Protein levels in whole Aedes aegypti larvae and adult females with and without hemin exposure

Fourth-instar larvae and 3–5-day-old adult females of the Rockefeller strain of Aedes aegypti were compared with and without exposure to hemin, the oxidised form of heme. Larvae were kept for 24 hours in water containing 10 mM hemin. Adult females were fed an artificial sheep plasma meal containing 10 mM hemin and collected 24 hours later. Free heme released during blood digestion generates reactive oxygen species, so this design asks how each life stage copes with the oxidative stress it causes.

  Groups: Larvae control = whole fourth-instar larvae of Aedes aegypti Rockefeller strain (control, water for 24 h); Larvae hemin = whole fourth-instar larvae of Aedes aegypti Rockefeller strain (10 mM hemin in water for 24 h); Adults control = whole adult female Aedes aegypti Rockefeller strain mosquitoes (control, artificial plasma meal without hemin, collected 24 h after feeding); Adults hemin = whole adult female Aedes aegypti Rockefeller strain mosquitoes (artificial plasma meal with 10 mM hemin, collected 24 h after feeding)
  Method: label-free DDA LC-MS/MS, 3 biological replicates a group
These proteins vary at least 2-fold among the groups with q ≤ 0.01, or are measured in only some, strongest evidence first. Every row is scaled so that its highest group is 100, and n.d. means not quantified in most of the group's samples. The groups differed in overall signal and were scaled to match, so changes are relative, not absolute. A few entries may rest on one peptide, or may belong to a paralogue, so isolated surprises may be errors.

Proline dehydrogenase (5577947): Larvae control = n.d., Larvae hemin = <1, Adults control = 58, Adults hemin = 100; methenyltetrahydrofolate synthase domain-containing protein (5567310): Larvae control = <1, Larvae hemin = n.d., Adults control = 79, Adults hemin = 100; DM5 domain-containing protein (110674346): Larvae control = 100, Larvae hemin = 93, Adults control = 1, Adults hemin = n.d.; Isopropylmalate dehydrogenase-like domain-containing protein (5573976): Larvae control = n.d., Larvae hemin = <1, Adults control = 68, Adults hemin = 100; flexible cuticle protein 12 (5574853): Larvae control = 100, Larvae hemin = 16, Adults control = 3, Adults hemin = 1; Pupal cuticle protein, putative (A0A1S4FZ85): Larvae control = 100, Larvae hemin = 7, Adults control = <1, Adults hemin = n.d.; DM5 domain-containing protein (110674341): Larvae control = 100, Larvae hemin = 69, Adults control = 2, Adults hemin = <1; Isocitrate dehydrogenase (5577369): Larvae control = 5, Larvae hemin = 3, Adults control = 100, Adults hemin = 76; myosin heavy chain, muscle (5566809): Larvae control = 5, Larvae hemin = 4, Adults control = 75, Adults hemin = 100; cuticle protein 12.5 (23687920): Larvae control = 2, Larvae hemin = 13, Adults control = 63, Adults hemin = 100; cytochrome c-2 (5564878): Larvae control = 4, Larvae hemin = 3, Adults control = 59, Adults hemin = 100; Sterol carrier protein 2 (SCP-2): Larvae control = 90, Larvae hemin = 100, Adults control = 1, Adults hemin = n.d.; fibrous sheath CABYR-binding protein isoform X1 (23687432): Larvae control = 100, Larvae hemin = 86, Adults control = 6, Adults hemin = 9; Uncharacterized protein (5575174): Larvae control = 66, Larvae hemin = 100, Adults control = 4, Adults hemin = 5; Catalase (5577893): Larvae control = 100, Larvae hemin = 38, Adults control = 8, Adults hemin = 4; 40S ribosomal protein S15 (5575105): Larvae control = 2, Larvae hemin = 14, Adults control = 100, Adults hemin = 84; probable fatty acid-binding protein (5567329): Larvae control = 45, Larvae hemin = 100, Adults control = 6, Adults hemin = 6; Uncharacterized protein (5571812): Larvae control = 100, Larvae hemin = 91, Adults control = n.d., Adults hemin = 5; Multifunctional fusion protein (5566485): Larvae control = 7, Larvae hemin = 5, Adults control = 100, Adults hemin = 67; EF-hand domain-containing protein (5568132): Larvae control = 3, Larvae hemin = 2, Adults control = 100, Adults hemin = 15; NADH dehydrogenase [ubiquinone] iron-sulfur protein 6, mitochondrial (5569074): Larvae control = 17, Larvae hemin = 8, Adults control = 92, Adults hemin = 100.
actin, muscle (5571832): Larvae control = 100, Larvae hemin = 32, Adults control = 5, Adults hemin = 5; Complex I-B17 (5571429): Larvae control = 6, Larvae hemin = 15, Adults control = 75, Adults hemin = 100; Delta-1-pyrroline-5-carboxylate synthase (5568426): Larvae control = 6, Larvae hemin = n.d., Adults control = 94, Adults hemin = 100; NADH dehydrogenase [ubiquinone] iron-sulfur protein 4, mitochondrial (5578538): Larvae control = n.d., Larvae hemin = 5, Adults control = 88, Adults hemin = 100; Putative cuticle protein (110677062): Larvae control = n.d., Larvae hemin = 5, Adults control = 98, Adults hemin = 100; NADH dehydrogenase [ubiquinone] 1 beta subcomplex subunit 9 (5580036): Larvae control = 11, Larvae hemin = 9, Adults control = 76, Adults hemin = 100; Nuclear lamin L1 alpha, putative (5565210): Larvae control = 55, Larvae hemin = 100, Adults control = n.d., Adults hemin = 5; ATP synthase subunit alpha (5575914): Larvae control = 19, Larvae hemin = 11, Adults control = 84, Adults hemin = 100; NADH dehydrogenase [ubiquinone] flavoprotein 2, mitochondrial (5566654): Larvae control = 7, Larvae hemin = 10, Adults control = 38, Adults hemin = 100; larval cuticle protein A3A (110677732): Larvae control = 69, Larvae hemin = 100, Adults control = 10, Adults hemin = 13; Prophenoloxidase (5575359): Larvae control = 89, Larvae hemin = 100, Adults control = 7, Adults hemin = 7; Dihydrolipoyl dehydrogenase (5568521): Larvae control = 9, Larvae hemin = 14, Adults control = 100, Adults hemin = 86; thymosin beta (5578382): Larvae control = 64, Larvae hemin = 100, Adults control = 9, Adults hemin = 18; Isocitrate dehydrogenase (110677952): Larvae control = 100, Larvae hemin = 62, Adults control = 9, Adults hemin = 13; NADH dehydrogenase [ubiquinone] 1 alpha subcomplex subunit 13 (Q179C9): Larvae control = 10, Larvae hemin = 4, Adults control = 56, Adults hemin = 100; NADH dehydrogenase, putative (5565541): Larvae control = 16, Larvae hemin = 6, Adults control = 100, Adults hemin = 82; NADH dehydrogenase [ubiquinone] 1 alpha subcomplex subunit 12 (5568828): Larvae control = 7, Larvae hemin = 9, Adults control = 68, Adults hemin = 100; Pyruvate dehydrogenase E1 component subunit beta (5564584): Larvae control = 11, Larvae hemin = 14, Adults control = 56, Adults hemin = 100; Mitochondrial ATP synthase F chain (5573830): Larvae control = 27, Larvae hemin = 5, Adults control = 100, Adults hemin = 75; NADH dehydrogenase [ubiquinone] 1 alpha subcomplex subunit 9, mitochondrial (5571907): Larvae control = 6, Larvae hemin = 5, Adults control = 72, Adults hemin = 100; Uncharacterized protein (5571084): Larvae control = 88, Larvae hemin = 100, Adults control = 14, Adults hemin = 9.
Chitin-binding type-2 domain-containing protein (5578580): Larvae control = 59, Larvae hemin = 100, Adults control = n.d., Adults hemin = 5; elongation factor 1-gamma (5574648): Larvae control = 100, Larvae hemin = 46, Adults control = 8, Adults hemin = 10; Succinate dehydrogenase [ubiquinone] iron-sulfur subunit, mitochondrial (5573238): Larvae control = 22, Larvae hemin = 11, Adults control = 42, Adults hemin = 100; Heat shock protein 83 (5573731): Larvae control = 59, Larvae hemin = 5, Adults control = 100, Adults hemin = n.d.; Protein disulfide-isomerase (5572836): Larvae control = 100, Larvae hemin = 79, Adults control = 19, Adults hemin = 4; Uncharacterized protein (5574899): Larvae control = 8, Larvae hemin = 6, Adults control = 100, Adults hemin = 87; Paramyosin, long form (5574161): Larvae control = 11, Larvae hemin = 22, Adults control = 100, Adults hemin = 93; Ribosomal protein L19 (5576744): Larvae control = 100, Larvae hemin = 91, Adults control = 8, Adults hemin = 18; Uncharacterized protein (5564270): Larvae control = 6, Larvae hemin = 6, Adults control = 83, Adults hemin = 100; Glutathione transferase (5575278): Larvae control = 20, Larvae hemin = 10, Adults control = 100, Adults hemin = 94; Thioredoxin domain-containing protein (5573987): Larvae control = 7, Larvae hemin = 16, Adults control = 71, Adults hemin = 100; Dynamin-associated protein (5570923): Larvae control = 8, Larvae hemin = 10, Adults control = 64, Adults hemin = 100; 40S ribosomal protein S23 (5576653): Larvae control = 100, Larvae hemin = 27, Adults control = n.d., Adults hemin = 9; Isocitrate dehydrogenase (5566298): Larvae control = 100, Larvae hemin = 66, Adults control = 18, Adults hemin = 12; Succinate--CoA ligase (5568430): Larvae control = 12, Larvae hemin = 14, Adults control = 100, Adults hemin = 94; cytochrome c oxidase subunit NDUFA4 (5576353): Larvae control = 24, Larvae hemin = 12, Adults control = 74, Adults hemin = 100; Phosphoserine aminotransferase (5576518): Larvae control = n.d., Larvae hemin = 2, Adults control = 100, Adults hemin = 19; Cytochrome c oxidase polypeptide Va (5565701): Larvae control = 21, Larvae hemin = 15, Adults control = 98, Adults hemin = 100; cuticle protein 2 (5569800): Larvae control = 18, Larvae hemin = 17, Adults control = 86, Adults hemin = 100; Uncharacterized protein (5572249): Larvae control = 100, Larvae hemin = 9, Adults control = n.d., Adults hemin = n.d.; ATP synthase subunit beta (5577999): Larvae control = 21, Larvae hemin = 12, Adults control = 100, Adults hemin = 78.
Alpha-mannosidase (5567015): Larvae control = 100, Larvae hemin = 8, Adults control = n.d., Adults hemin = n.d.; Complex I-B15 (5576223): Larvae control = 9, Larvae hemin = n.d., Adults control = 62, Adults hemin = 100; Uncharacterized protein (5571267): Larvae control = 6, Larvae hemin = n.d., Adults control = 84, Adults hemin = 100; NADH-ubiquinone oxidoreductase 75 kDa subunit, mitochondrial (5576501): Larvae control = 20, Larvae hemin = 15, Adults control = 95, Adults hemin = 100; chitinase-like protein Idgf4 (5573132): Larvae control = 94, Larvae hemin = 100, Adults control = 17, Adults hemin = 17; Uncharacterized protein (5573031): Larvae control = 22, Larvae hemin = 17, Adults control = 97, Adults hemin = 100; ATP synthase subunit O, mitochondrial (5573968): Larvae control = 21, Larvae hemin = 19, Adults control = 94, Adults hemin = 100; Complex III subunit 9 (5570020): Larvae control = n.d., Larvae hemin = 9, Adults control = 100, Adults hemin = 68; Cytochrome c oxidase subunit 4 (5566092): Larvae control = 16, Larvae hemin = 18, Adults control = 81, Adults hemin = 100; cytochrome c oxidase subunit 6C-2 (5571735): Larvae control = 29, Larvae hemin = 18, Adults control = 77, Adults hemin = 100; Proton-translocating NAD(P)(+) transhydrogenase (5576555): Larvae control = 67, Larvae hemin = 100, Adults control = 21, Adults hemin = 10; Anterior fat body protein (5579903): Larvae control = 25, Larvae hemin = 6, Adults control = n.d., Adults hemin = 100; ATP synthase subunit d, mitochondrial (5564798): Larvae control = 20, Larvae hemin = 19, Adults control = 84, Adults hemin = 100; RAB family GTPase (5571789): Larvae control = 100, Larvae hemin = 11, Adults control = n.d., Adults hemin = n.d.; obscurin (5578167): Larvae control = 15, Larvae hemin = 20, Adults control = 70, Adults hemin = 100; SHSP domain-containing protein (5568331): Larvae control = 9, Larvae hemin = 12, Adults control = 26, Adults hemin = 100; Fumarate hydratase (5570205): Larvae control = 23, Larvae hemin = 16, Adults control = 100, Adults hemin = 100; Malate dehydrogenase (5570233): Larvae control = 21, Larvae hemin = 15, Adults control = 93, Adults hemin = 100; Profilin (Q16JE9): Larvae control = 100, Larvae hemin = 75, Adults control = 19, Adults hemin = 20; AAEL008697-PA (AaeL_AAEL008697): Larvae control = 29, Larvae hemin = 9, Adults control = 100, Adults hemin = 62; Aconitate hydratase, mitochondrial (5580315): Larvae control = 15, Larvae hemin = 15, Adults control = 100, Adults hemin = 85.
ATP synthase subunit gamma (5571150): Larvae control = 23, Larvae hemin = 13, Adults control = 80, Adults hemin = 100; endoplasmin (5576841): Larvae control = 100, Larvae hemin = 55, Adults control = 8, Adults hemin = 30; NADH dehydrogenase [ubiquinone] flavoprotein 1, mitochondrial (5569497): Larvae control = 12, Larvae hemin = n.d., Adults control = 97, Adults hemin = 100; cytochrome c1, heme protein, mitochondrial (5575492): Larvae control = 14, Larvae hemin = 16, Adults control = 85, Adults hemin = 100; Electron transfer flavoprotein subunit alpha (5578532): Larvae control = 14, Larvae hemin = 13, Adults control = 62, Adults hemin = 100; ATP synthase subunit (5568078): Larvae control = 39, Larvae hemin = 13, Adults control = 100, Adults hemin = 84; 40S ribosomal protein S11 (RpS11): Larvae control = 100, Larvae hemin = 87, Adults control = 22, Adults hemin = 13; Gelsolin precursor (5567446): Larvae control = 100, Larvae hemin = 98, Adults control = 21, Adults hemin = 37; Peptidase C45 hydrolase domain-containing protein (5580119): Larvae control = n.d., Larvae hemin = 11, Adults control = 100, Adults hemin = 92; ATP synthase delta chain, mitochondrial (5574977): Larvae control = 13, Larvae hemin = 17, Adults control = 70, Adults hemin = 100; VWFA domain-containing protein (5574953): Larvae control = 100, Larvae hemin = 40, Adults control = 14, Adults hemin = 21; Sterol carrier protein 2-like 1 (5576669): Larvae control = 88, Larvae hemin = 100, Adults control = 10, Adults hemin = n.d.; 60S ribosomal protein L26 (5567070): Larvae control = 100, Larvae hemin = 94, Adults control = 12, Adults hemin = n.d.; short/branched chain specific acyl-CoA dehydrogenase, mitochondrial (5569333): Larvae control = 100, Larvae hemin = 98, Adults control = 30, Adults hemin = 22; Ribose-phosphate diphosphokinase (5564225): Larvae control = 6, Larvae hemin = n.d., Adults control = 48, Adults hemin = 100; Dihydrolipoyllysine-residue succinyltransferase component of 2-oxoglutarate dehydrogenase complex, mitochondrial (5575986): Larvae control = 23, Larvae hemin = 25, Adults control = 89, Adults hemin = 100; Dynein light intermediate chain (5574245): Larvae control = n.d., Larvae hemin = 14, Adults control = n.d., Adults hemin = 100; Beta-ureidopropionase (5573103): Larvae control = 100, Larvae hemin = 60, Adults control = 16, Adults hemin = n.d.; Complex I-SGDH (5571450): Larvae control = 16, Larvae hemin = 19, Adults control = 76, Adults hemin = 100; Complex I-49kD (5574746): Larvae control = n.d., Larvae hemin = 18, Adults control = 100, Adults hemin = 37; Glycerol-3-phosphate dehydrogenase (5571293): Larvae control = 14, Larvae hemin = n.d., Adults control = 73, Adults hemin = 100.
AAEL006912-PA (AaeL_AAEL006912): Larvae control = 100, Larvae hemin = 57, Adults control = 18, Adults hemin = 20; 60S ribosomal protein L4 (5572725): Larvae control = 100, Larvae hemin = 84, Adults control = 35, Adults hemin = 15; Uncharacterized protein (5568364): Larvae control = 15, Larvae hemin = 22, Adults control = 71, Adults hemin = 100; Uncharacterized protein (5576344): Larvae control = 19, Larvae hemin = 26, Adults control = 57, Adults hemin = 100; Protein disulfide-isomerase (5570509): Larvae control = 100, Larvae hemin = 84, Adults control = 22, Adults hemin = 18; 60S ribosomal protein L6 (5570244): Larvae control = 80, Larvae hemin = 100, Adults control = 33, Adults hemin = 21; 3-hydroxyisobutyryl-CoA hydrolase, mitochondrial (110680500): Larvae control = 100, Larvae hemin = 45, Adults control = 18, Adults hemin = 16; C-1-tetrahydrofolate synthase, cytoplasmic (5567414): Larvae control = 35, Larvae hemin = 19, Adults control = 100, Adults hemin = 77; Microtubule-associated protein Jupiter (5571752): Larvae control = 24, Larvae hemin = 100, Adults control = 81, Adults hemin = 71; Secreted protein (5572075): Larvae control = 39, Larvae hemin = 100, Adults control = 25, Adults hemin = 38; Nucleolar protein 10 (5569166): Larvae control = 21, Larvae hemin = 68, Adults control = n.d., Adults hemin = 100; Protein disulfide-isomerase (5565441): Larvae control = 100, Larvae hemin = 96, Adults control = 39, Adults hemin = 24; Uncharacterized protein (5568139): Larvae control = 26, Larvae hemin = 22, Adults control = 51, Adults hemin = 100; T-complex protein 1 subunit eta (5578459): Larvae control = 100, Larvae hemin = 92, Adults control = 44, Adults hemin = 30; aldehyde dehydrogenase (NAD(+)) (5571397): Larvae control = 100, Larvae hemin = 90, Adults control = 26, Adults hemin = 27; Uncharacterized protein (5579192): Larvae control = 100, Larvae hemin = 95, Adults control = n.d., Adults hemin = 21; Uncharacterized protein (5564039): Larvae control = n.d., Larvae hemin = 17, Adults control = 49, Adults hemin = 100; Uncharacterized protein (5574259): Larvae control = 100, Larvae hemin = 27, Adults control = n.d., Adults hemin = n.d.; trypsin (5573022): Larvae control = n.d., Larvae hemin = n.d., Adults control = 100, Adults hemin = 23; Cystatin (A0A6I8TMQ9): Larvae control = 100, Larvae hemin = 26, Adults control = n.d., Adults hemin = 63; Uncharacterized protein (5578129): Larvae control = n.d., Larvae hemin = n.d., Adults control = 28, Adults hemin = 100.
2-deoxyglucose-6-phosphate phosphatase (5580280): Larvae control = n.d., Larvae hemin = n.d., Adults control = 100, Adults hemin = 23; Uncharacterized protein (5578130): Larvae control = 23, Larvae hemin = 100, Adults control = n.d., Adults hemin = n.d.; Uncharacterized protein (5571813): Larvae control = 52, Larvae hemin = 100, Adults control = n.d., Adults hemin = n.d.; 40S ribosomal protein S6 (Q5D0W4): Larvae control = 100, Larvae hemin = 76, Adults control = n.d., Adults hemin = 50; Uncharacterized protein (5566734): Larvae control = 100, Larvae hemin = 32, Adults control = n.d., Adults hemin = n.d.; Mitochondrial import inner membrane translocase subunit (5570147): Larvae control = n.d., Larvae hemin = n.d., Adults control = 50, Adults hemin = 100; Uncharacterized protein (5576871): Larvae control = 27, Larvae hemin = n.d., Adults control = n.d., Adults hemin = 100; myb-like protein AA (5573486): Larvae control = 39, Larvae hemin = 100, Adults control = n.d., Adults hemin = n.d.; Uncharacterized protein (5567926): Larvae control = 100, Larvae hemin = 42, Adults control = n.d., Adults hemin = n.d.; 40S ribosomal protein S27 (110676045): Larvae control = 100, Larvae hemin = n.d., Adults control = 28, Adults hemin = 36; Uncharacterized protein (5574855): Larvae control = 37, Larvae hemin = 100, Adults control = n.d., Adults hemin = n.d.; Aldehyde dehydrogenase domain-containing protein (5563729): Larvae control = 100, Larvae hemin = 68, Adults control = n.d., Adults hemin = n.d.; Arginine kinase (5571596): Larvae control = 57, Larvae hemin = 100, Adults control = n.d., Adults hemin = n.d.; Trypsin 5G1 Precursor (5578510): Larvae control = n.d., Larvae hemin = n.d., Adults control = 100, Adults hemin = 41; Phosphate carrier protein, mitochondrial (5574515): Larvae control = 32, Larvae hemin = 100, Adults control = n.d., Adults hemin = n.d.; Polyol dehydrogenase (5574403): Larvae control = 100, Larvae hemin = 51, Adults control = n.d., Adults hemin = n.d.; Uncharacterized protein (5568362): Larvae control = 49, Larvae hemin = 100, Adults control = n.d., Adults hemin = n.d.; Uncharacterized protein (5573587): Larvae control = n.d., Larvae hemin = n.d., Adults control = 48, Adults hemin = 100; Putative retrotransposon-like protein 1 (A0A0P6IVE5): Larvae control = n.d., Larvae hemin = n.d., Adults control = 45, Adults hemin = 100; Uncharacterized protein (5577598): Larvae control = 78, Larvae hemin = 100, Adults control = n.d., Adults hemin = n.d.; Aldehyde dehydrogenase (5572673): Larvae control = 100, Larvae hemin = 58, Adults control = n.d., Adults hemin = n.d..
Serine-type enodpeptidase (5571053): Larvae control = n.d., Larvae hemin = n.d., Adults control = 100, Adults hemin = 46; Uncharacterized protein (5569610): Larvae control = 100, Larvae hemin = 55, Adults control = n.d., Adults hemin = n.d.; Trypsin-beta, putative (5567924): Larvae control = 100, Larvae hemin = 60, Adults control = n.d., Adults hemin = n.d.; Uncharacterized protein (5569611): Larvae control = 50, Larvae hemin = 100, Adults control = n.d., Adults hemin = n.d.; EF-hand domain-containing protein (5566267): Larvae control = 100, Larvae hemin = 74, Adults control = n.d., Adults hemin = n.d.; Apyrase (5567877): Larvae control = n.d., Larvae hemin = n.d., Adults control = 100, Adults hemin = 46; SCP2 domain-containing protein (5576677): Larvae control = 49, Larvae hemin = 100, Adults control = n.d., Adults hemin = n.d.; Uncharacterized protein (110674860): Larvae control = n.d., Larvae hemin = n.d., Adults control = 45, Adults hemin = 100; Hexamerin 2 beta (5574451): Larvae control = 100, Larvae hemin = 58, Adults control = n.d., Adults hemin = n.d.; D-3-phosphoglycerate dehydrogenase (5566353): Larvae control = n.d., Larvae hemin = n.d., Adults control = 100, Adults hemin = 48; Uncharacterized protein (5566929): Larvae control = 100, Larvae hemin = 56, Adults control = n.d., Adults hemin = n.d.; Uncharacterized protein (5570331): Larvae control = n.d., Larvae hemin = n.d., Adults control = 100, Adults hemin = 52; Uncharacterized protein (5568623): Larvae control = 57, Larvae hemin = 100, Adults control = n.d., Adults hemin = n.d.; Uncharacterized protein (110676303): Larvae control = 100, Larvae hemin = 58, Adults control = n.d., Adults hemin = n.d.; Aspartate aminotransferase (5576532): Larvae control = 100, Larvae hemin = 63, Adults control = n.d., Adults hemin = n.d.; Uncharacterized protein (5566608): Larvae control = n.d., Larvae hemin = n.d., Adults control = 100, Adults hemin = 76; Uncharacterized protein (110677060): Larvae control = n.d., Larvae hemin = n.d., Adults control = 100, Adults hemin = 63; Apolipoprotein D, putative (5572148): Larvae control = 70, Larvae hemin = 100, Adults control = n.d., Adults hemin = n.d.; Vitellogenin domain-containing protein (5570818): Larvae control = 63, Larvae hemin = 100, Adults control = n.d., Adults hemin = n.d.; Prophenoloxidase (5566259): Larvae control = 100, Larvae hemin = 60, Adults control = n.d., Adults hemin = n.d.; Uncharacterized protein (5566172): Larvae control = 100, Larvae hemin = 68, Adults control = n.d., Adults hemin = 56.
TrkB protein, putative (5569989): Larvae control = n.d., Larvae hemin = n.d., Adults control = 63, Adults hemin = 100; Troponin C (5568131): Larvae control = n.d., Larvae hemin = n.d., Adults control = 100, Adults hemin = 68; Proteasome subunit alpha type (5579168): Larvae control = 65, Larvae hemin = 100, Adults control = n.d., Adults hemin = n.d.; Uncharacterized protein (5565204): Larvae control = n.d., Larvae hemin = n.d., Adults control = 100, Adults hemin = 85; Stretchin-mlck (5569002): Larvae control = n.d., Larvae hemin = n.d., Adults control = 65, Adults hemin = 100; CD109 antigen (5570819): Larvae control = 67, Larvae hemin = 100, Adults control = n.d., Adults hemin = n.d.; Guanine nucleotide-binding protein subunit gamma (5568246): Larvae control = n.d., Larvae hemin = n.d., Adults control = 100, Adults hemin = 62; Uncharacterized protein (5569903): Larvae control = n.d., Larvae hemin = n.d., Adults control = 61, Adults hemin = 100; Cuticle protein (110677733): Larvae control = n.d., Larvae hemin = n.d., Adults control = 70, Adults hemin = 100; Uncharacterized protein (5574294): Larvae control = n.d., Larvae hemin = n.d., Adults control = 68, Adults hemin = 100; Uncharacterized protein (110676188): Larvae control = n.d., Larvae hemin = n.d., Adults control = 68, Adults hemin = 100; Complex I-MNLL (5578082): Larvae control = n.d., Larvae hemin = n.d., Adults control = 80, Adults hemin = 100; Uncharacterized protein (5566931): Larvae control = 71, Larvae hemin = 100, Adults control = n.d., Adults hemin = n.d.; Uncharacterized protein (5577604): Larvae control = 74, Larvae hemin = 100, Adults control = n.d., Adults hemin = n.d.; Hexamerin 2 beta (5579049): Larvae control = 100, Larvae hemin = 70, Adults control = n.d., Adults hemin = n.d.; Uncharacterized protein (A0A6I8U2H0): Larvae control = 72, Larvae hemin = 100, Adults control = n.d., Adults hemin = n.d.; Uncharacterized protein (5565111): Larvae control = 73, Larvae hemin = 100, Adults control = n.d., Adults hemin = n.d.; Uncharacterized protein (5571685): Larvae control = 88, Larvae hemin = 69, Adults control = n.d., Adults hemin = 100; Uncharacterized protein (5575766): Larvae control = 100, Larvae hemin = 81, Adults control = n.d., Adults hemin = n.d.; Phenoloxidase-activating factor 2 (5575329): Larvae control = 76, Larvae hemin = 100, Adults control = n.d., Adults hemin = n.d.; L-lactate dehydrogenase (5575706): Larvae control = 75, Larvae hemin = 100, Adults control = n.d., Adults hemin = n.d..
Protein serine/threonine kinase, putative (5573152): Larvae control = 100, Larvae hemin = 73, Adults control = n.d., Adults hemin = n.d.; Uncharacterized protein (5567235): Larvae control = 76, Larvae hemin = 100, Adults control = n.d., Adults hemin = n.d.; Uncharacterized protein (5572962): Larvae control = n.d., Larvae hemin = n.d., Adults control = 74, Adults hemin = 100; Uncharacterized protein (110675149): Larvae control = 79, Larvae hemin = 100, Adults control = n.d., Adults hemin = n.d.; Uncharacterized protein (5569469): Larvae control = 100, Larvae hemin = 83, Adults control = n.d., Adults hemin = n.d.; Uncharacterized protein (5571151): Larvae control = n.d., Larvae hemin = n.d., Adults control = 82, Adults hemin = 100; Pupal cuticle protein 78E, putative (A0A1S4FPS6): Larvae control = n.d., Larvae hemin = n.d., Adults control = 79, Adults hemin = 100; Uncharacterized protein (5572420): Larvae control = 82, Larvae hemin = 100, Adults control = n.d., Adults hemin = n.d.; CRAL-TRIO domain-containing protein (5569826): Larvae control = 100, Larvae hemin = 83, Adults control = n.d., Adults hemin = n.d.; Cuticle protein (110677065): Larvae control = 100, Larvae hemin = 84, Adults control = n.d., Adults hemin = n.d.; Q177W2: Larvae control = n.d., Larvae hemin = n.d., Adults control = 87, Adults hemin = 100; Uncharacterized protein (110677096): Larvae control = n.d., Larvae hemin = n.d., Adults control = 84, Adults hemin = 100; DUF3421 domain-containing protein (5566225): Larvae control = 100, Larvae hemin = 88, Adults control = n.d., Adults hemin = n.d.; PDZ domain-containing protein (5572583): Larvae control = n.d., Larvae hemin = n.d., Adults control = 86, Adults hemin = 100; Pupal cuticle protein, putative (5578131): Larvae control = n.d., Larvae hemin = n.d., Adults control = 100, Adults hemin = 88; Uncharacterized protein (5566930): Larvae control = 100, Larvae hemin = 88, Adults control = n.d., Adults hemin = n.d.; Uncharacterized protein (5577601): Larvae control = n.d., Larvae hemin = n.d., Adults control = 100, Adults hemin = 89; ADP/ATP translocase (A0A0P6IYG4): Larvae control = n.d., Larvae hemin = n.d., Adults control = 100, Adults hemin = 90; Uncharacterized protein (5566735): Larvae control = 100, Larvae hemin = 91, Adults control = n.d., Adults hemin = n.d.; Cytochrome c oxidase subunit (5571183): Larvae control = n.d., Larvae hemin = n.d., Adults control = 100, Adults hemin = 91; Uncharacterized protein (110675466): Larvae control = 100, Larvae hemin = 93, Adults control = n.d., Adults hemin = n.d..
Cuticle protein (5573904): Larvae control = n.d., Larvae hemin = n.d., Adults control = 96, Adults hemin = 100; Galectin (GALE8B_b): Larvae control = 100, Larvae hemin = 99, Adults control = n.d., Adults hemin = n.d.; Uncharacterized protein (5569806): Larvae control = 100, Larvae hemin = 97, Adults control = n.d., Adults hemin = n.d.; AAEL010659-PA (AaeL_AAEL010659): Larvae control = n.d., Larvae hemin = n.d., Adults control = 97, Adults hemin = 100; GD_N domain-containing protein (5567546): Larvae control = 100, Larvae hemin = 97, Adults control = n.d., Adults hemin = n.d.; Hexamerin 2 beta (5569937): Larvae control = 100, Larvae hemin = 98, Adults control = n.d., Adults hemin = n.d.; Uncharacterized protein (5578882): Larvae control = n.d., Larvae hemin = n.d., Adults control = 100, Adults hemin = 99; Peptidase S1 domain-containing protein (5578506): Larvae control = n.d., Larvae hemin = n.d., Adults control = 100, Adults hemin = 99; Trehalase (5572224): Larvae control = 100, Larvae hemin = n.d., Adults control = n.d., Adults hemin = n.d.; Uncharacterized protein (110676766): Larvae control = n.d., Larvae hemin = 100, Adults control = n.d., Adults hemin = n.d.; Uncharacterized protein (23687562): Larvae control = n.d., Larvae hemin = n.d., Adults control = n.d., Adults hemin = 100; Phosrestin-2 (5578159): Larvae control = n.d., Larvae hemin = n.d., Adults control = n.d., Adults hemin = 100; Sodium/solute symporter (5572453): Larvae control = n.d., Larvae hemin = n.d., Adults control = n.d., Adults hemin = 100; Microvilli membrane protein (5578244): Larvae control = n.d., Larvae hemin = n.d., Adults control = 100, Adults hemin = n.d..

Most of the variation follows life stage. Larval cuticle proteins, sterol carrier protein 2 and catalase peak in larvae. Respiratory chain complex I subunits, ATP synthase alpha, cytochrome c-2 and muscle myosin heavy chain peak in adults, reflecting flight muscle. Within stages, several complex I subunits are highest in hemin-fed adults, and catalase and some cuticle proteins are lower in hemin-exposed larvae than in control larvae. Because whole animals were used, shifts between tissues cannot be separated from changes within cells.